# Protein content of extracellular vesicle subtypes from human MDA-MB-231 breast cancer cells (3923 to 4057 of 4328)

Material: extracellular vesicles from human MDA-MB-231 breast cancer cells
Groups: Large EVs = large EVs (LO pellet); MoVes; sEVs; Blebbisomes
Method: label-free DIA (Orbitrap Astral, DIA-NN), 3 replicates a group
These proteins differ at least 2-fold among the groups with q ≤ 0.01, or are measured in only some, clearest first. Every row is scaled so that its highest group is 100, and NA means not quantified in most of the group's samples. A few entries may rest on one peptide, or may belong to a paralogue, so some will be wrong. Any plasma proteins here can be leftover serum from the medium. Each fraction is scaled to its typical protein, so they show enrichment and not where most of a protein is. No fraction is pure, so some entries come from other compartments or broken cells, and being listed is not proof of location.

Symbol,Accession,Protein,Large EVs,MoVes,sEVs,Blebbisomes
NUP153,P49790,Nuclear pore complex protein Nup153,NA,NA,100,37
TUBGCP4,Q9UGJ1,Gamma-tubulin complex component 4,48,39,100,53
RRP1,P56182,Ribosomal RNA processing protein 1 homolog A,83,37,68,100
SYS1,Q8N2H4,Protein SYS1 homolog,48,100,71,58
PIN4,Q9Y237,Peptidyl-prolyl cis-trans isomerase NIMA-interacting 4,74,77,41,100
ADGRL2,O95490,Adhesion G protein-coupled receptor L2,83,100,59,45
MED24,O75448,Mediator of RNA polymerase II transcription subunit 24,72,38,100,38
PAWR,Q96IZ0,PRKC apoptosis WT1 regulator protein,100,79,47,44
PTPRB,P23467,Receptor-type tyrosine-protein phosphatase beta,NA,32,100,NA
PLXNA3,P51805,Plexin-A3,NA,74,100,32
USP39,Q53GS9,Ubiquitin carboxyl-terminal hydrolase 39,55,31,100,63
APLF,Q8IW19,Aprataxin and PNK-like factor,75,35,100,59
SLC26A6,Q9BXS9,Solute carrier family 26 member 6,100,42,52,65
HSPA14,Q0VDF9,Heat shock 70 kDa protein 14,40,80,88,100
SHOC2,Q9UQ13,Leucine-rich repeat protein SHOC-2,40,100,68,60
RPS6KA4,O75676,Ribosomal protein S6 kinase alpha-4,73,45,100,50
SRP54,P61011,Signal recognition particle subunit SRP54,48,63,100,76
TMEM167B,Q9NRX6,Protein kish-B,100,77,46,69
THYN1,Q9P016,Thymocyte nuclear protein 1,NA,NA,100,38
COMMD9,Q9P000,COMM domain-containing protein 9,74,80,36,100
NFX1,Q12986,Transcriptional repressor NF-X1,50,47,100,40
GDPD5,Q8WTR4,Glycerophosphodiester phosphodiesterase domain-containing protein 5,63,100,79,36
GPR108,Q9NPR9,Protein GPR108,68,100,50,80
RBM25,P49756,RNA-binding protein 25,51,42,100,50
ITPK1,Q13572,Inositol-tetrakisphosphate 1-kinase,NA,36,100,79
SLC7A11,Q9UPY5,Cystine/glutamate transporter,100,89,42,83
KDM2A,Q9Y2K7,Lysine-specific demethylase 2A,61,35,100,47
PXK,Q7Z7A4,PX domain-containing protein kinase-like protein,42,59,100,53
P4HTM,Q9NXG6,Transmembrane prolyl 4-hydroxylase,33,100,NA,45
CLSTN1,O94985,Calsyntenin-1,64,100,47,61
PIGL,Q9Y2B2,N-acetylglucosaminyl-phosphatidylinositol de-N-acetylase,100,82,31,76
NAT1,P18440,Arylamine N-acetyltransferase 1,NA,61,100,41
ASCC3,Q8N3C0,Activating signal cointegrator 1 complex subunit 3,41,65,100,74
RANBP1,P43487,Ran-specific GTPase-activating protein,100,62,47,70
TMEM175,Q9BSA9,Endosomal/lysosomal proton channel TMEM175,100,92,43,100
CAMK2D,Q13557,Calcium/calmodulin-dependent protein kinase type II subunit delta,42,45,100,52
ARPC3,O15145,Actin-related protein 2/3 complex subunit 3,100,61,50,78
COG8,Q96MW5,Conserved oligomeric Golgi complex subunit 8,72,39,100,39
NXN,Q6DKJ4,Nucleoredoxin,47,97,60,100
SEC24B,O95487,Protein transport protein Sec24B,58,46,100,71
PSEN2,P49810,Presenilin-2,68,39,100,46
CTSS,P25774,Cathepsin S,NA,100,31,92
GGA3,Q9NZ52,ADP-ribosylation factor-binding protein GGA3,32,62,100,64
TP53I11,O14683,Tumor protein p53-inducible protein 11,54,93,34,100
TRAF2,Q12933,TNF receptor-associated factor 2,41,84,69,100
CDH11,P55287,Cadherin-11,71,100,48,41
USP24,Q9UPU5,Ubiquitin carboxyl-terminal hydrolase 24,49,84,100,84
RAB4A,P20338,Ras-related protein Rab-4A,80,48,100,55
THUMPD1,Q9NXG2,THUMP domain-containing protein 1,100,42,48,42
FMNL3,Q8IVF7,Formin-like protein 3,41,70,100,56
CACUL1,Q86Y37,CDK2-associated and cullin domain-containing protein 1,NA,74,37,100
PLA2G7,Q13093,Platelet-activating factor acetylhydrolase,66,67,50,100
HSPA2,P54652,Heat shock-related 70 kDa protein 2,100,46,78,48
CENPE,Q02224,Centromere-associated protein E,100,97,47,95
USP8,P40818,Ubiquitin carboxyl-terminal hydrolase 8,57,35,100,52
TGFB2,P61812,Transforming growth factor beta-2 proprotein,57,100,79,43
MT-ND4,P03905,NADH-ubiquinone oxidoreductase chain 4,43,100,NA,71
XRN1,Q8IZH2,5'-3' exoribonuclease 1,35,66,100,73
TUBA8,Q9NY65,Tubulin alpha-8 chain,36,89,100,73
ANKIB1,Q9P2G1,Ankyrin repeat and IBR domain-containing protein 1,43,100,76,81
VTA1,Q9NP79,Vacuolar protein sorting-associated protein VTA1 homolog,54,53,100,47
POLD2,P49005,DNA polymerase delta subunit 2,32,78,100,69
RRP1B,Q14684,Ribosomal RNA processing protein 1 homolog B,44,41,37,100
EFL1,Q7Z2Z2,Elongation factor-like GTPase 1,36,69,100,79
TBC1D7,Q9P0N9,TBC1 domain family member 7,NA,32,56,100
OAS2,P29728,2'-5'-oligoadenylate synthase 2,NA,100,46,67
GRK2,P25098,Beta-adrenergic receptor kinase 1,47,77,100,68
SMARCAD1,Q9H4L7,SWI/SNF-related matrix-associated actin-dependent regulator of chromatin subfamily A containing DEAD/H box 1,NA,42,100,44
THUMPD3,Q9BV44,tRNA (guanine(6)-N(2))-methyltransferase THUMP3,35,82,100,85
CDK7,P50613,Cyclin-dependent kinase 7,45,39,100,49
KCNAB2,Q13303,Voltage-gated potassium channel subunit beta-2,NA,71,100,41
GNG10,P50151,Guanine nucleotide-binding protein G(I)/G(S)/G(O) subunit gamma-10,88,100,45,80
RPS27A,P62979,Ubiquitin-ribosomal protein eS31 fusion protein,56,47,100,59
FIG4,Q92562,Polyphosphoinositide phosphatase,NA,NA,100,38
BLOC1S1,P78537,Biogenesis of lysosome-related organelles complex 1 subunit 1,100,50,44,71
KDM1B,Q8NB78,Lysine-specific histone demethylase 2,NA,NA,100,31
MYOM1,P52179,Myomesin-1,100,42,70,49
MAK16,Q9BXY0,Protein MAK16 homolog,NA,NA,100,39
RMND1,Q9NWS8,Required for meiotic nuclear division protein 1 homolog,44,100,56,81
NHP2,Q9NX24,H/ACA ribonucleoprotein complex subunit 2,37,42,82,100
NUP37,Q8NFH4,Nucleoporin Nup37,100,36,88,53
ORC3,Q9UBD5,Origin recognition complex subunit 3,NA,40,100,85
ANAPC10,Q9UM13,Anaphase-promoting complex subunit 10,48,100,41,58
IMP4,Q96G21,U3 small nucleolar ribonucleoprotein protein IMP4,NA,NA,100,32
SLC16A7,O60669,Monocarboxylate transporter 2,100,71,52,44
MEN1,O00255,Menin,49,51,100,96
GLMN,Q92990,Glomulin,63,81,48,100
CORO2B,Q9UQ03,Coronin-2B,NA,38,100,44
GOLPH3,Q9H4A6,Golgi phosphoprotein 3,71,50,100,60
ABCG2,Q9UNQ0,Broad substrate specificity ATP-binding cassette transporter ABCG2,55,100,40,56
SCAF4,O95104,SR-related and CTD-associated factor 4,43,52,93,100
MLF2,Q15773,Myeloid leukemia factor 2,NA,34,100,80
FER,P16591,Tyrosine-protein kinase Fer,100,60,72,40
LAMA2,P24043,Laminin subunit alpha-2,NA,NA,100,34
KIF21A,Q7Z4S6,Kinesin-like protein KIF21A,NA,38,100,39
CAVIN2,O95810,Caveolae-associated protein 2,100,58,46,80
EXOSC5,Q9NQT4,Exosome complex component RRP46,56,36,100,69
SNX6,Q9UNH7,Sorting nexin-6,46,48,100,47
CHMP4A,Q9BY43,Charged multivesicular body protein 4a,100,74,76,43
CRELD2,Q6UXH1,Protein disulfide isomerase CRELD2,NA,100,NA,44
NMD3,Q96D46,60S ribosomal export protein NMD3,46,51,100,69
NMI,Q13287,N-myc-interactor,100,52,47,58
LIMCH1,Q9UPQ0,LIM and calponin homology domains-containing protein 1,100,64,35,64
CNBP,P62633,CCHC-type zinc finger nucleic acid binding protein,97,100,42,84
SHKBP1,Q8TBC3,SH3KBP1-binding protein 1,98,87,100,50
RAB38,P57729,Ras-related protein Rab-38,NA,55,100,44
CBLB,Q13191,E3 ubiquitin-protein ligase CBL-B,100,98,85,41
COG2,Q14746,Conserved oligomeric Golgi complex subunit 2,41,38,100,42
B4GALT1,P15291,"Beta-1,4-galactosyltransferase 1",68,100,77,44
AACS,Q86V21,Acetoacetyl-CoA synthetase,45,79,100,70
SPRED2,Q7Z698,"Sprouty-related, EVH1 domain-containing protein 2",NA,40,100,57
BCKDK,O14874,Branched-chain alpha-ketoacid dehydrogenase kinase,43,100,NA,49
SPANXD,Q9BXN6,Sperm protein associated with the nucleus on the X chromosome D,NA,90,100,34
CTU2,Q2VPK5,Cytoplasmic tRNA 2-thiolation protein 2,44,70,88,100
USP9Y,O00507,Ubiquitin carboxyl-terminal hydrolase 9Y,37,90,88,100
AIP,O00170,AH receptor-interacting protein,48,67,100,83
C1orf198,Q9H425,Uncharacterized protein C1orf198,NA,NA,100,36
NKRF,O15226,NF-kappa-B-repressing factor,NA,NA,100,44
UBAC1,Q9BSL1,Ubiquitin-associated domain-containing protein 1,36,70,54,100
SLC35E1,Q96K37,Solute carrier family 35 member E1,44,100,76,42
IKBKB,O14920,Inhibitor of nuclear factor kappa-B kinase subunit beta,49,60,98,100
GCLC,P48506,Glutamate--cysteine ligase catalytic subunit,100,57,53,49
AAGAB,Q6PD74,Alpha- and gamma-adaptin-binding protein p34,100,53,38,81
MARK2,Q7KZI7,Serine/threonine-protein kinase MARK2,49,83,100,67
VPS37A,Q8NEZ2,Vacuolar protein sorting-associated protein 37A,57,43,100,59
CTDSP2,O14595,Carboxy-terminal domain RNA polymerase II polypeptide A small phosphatase 2,42,39,100,62
LXN,Q9BS40,Latexin,100,39,33,100
TAOK2,Q9UL54,Serine/threonine-protein kinase TAO2,NA,46,100,41
OSBPL6,Q9BZF3,Oxysterol-binding protein-related protein 6,NA,33,100,46
YIPF1,Q9Y548,Protein YIPF1,84,100,64,50
DOK1,Q99704,Docking protein 1,53,36,100,65
PDE4DIP,Q5VU43,Myomegalin,74,NA,100,40
CLDN3,O15551,Claudin-3,94,63,100,44
TAGLN,Q01995,Transgelin,100,56,36,59
RPL19,P84098,Large ribosomal subunit protein eL19,77,42,53,100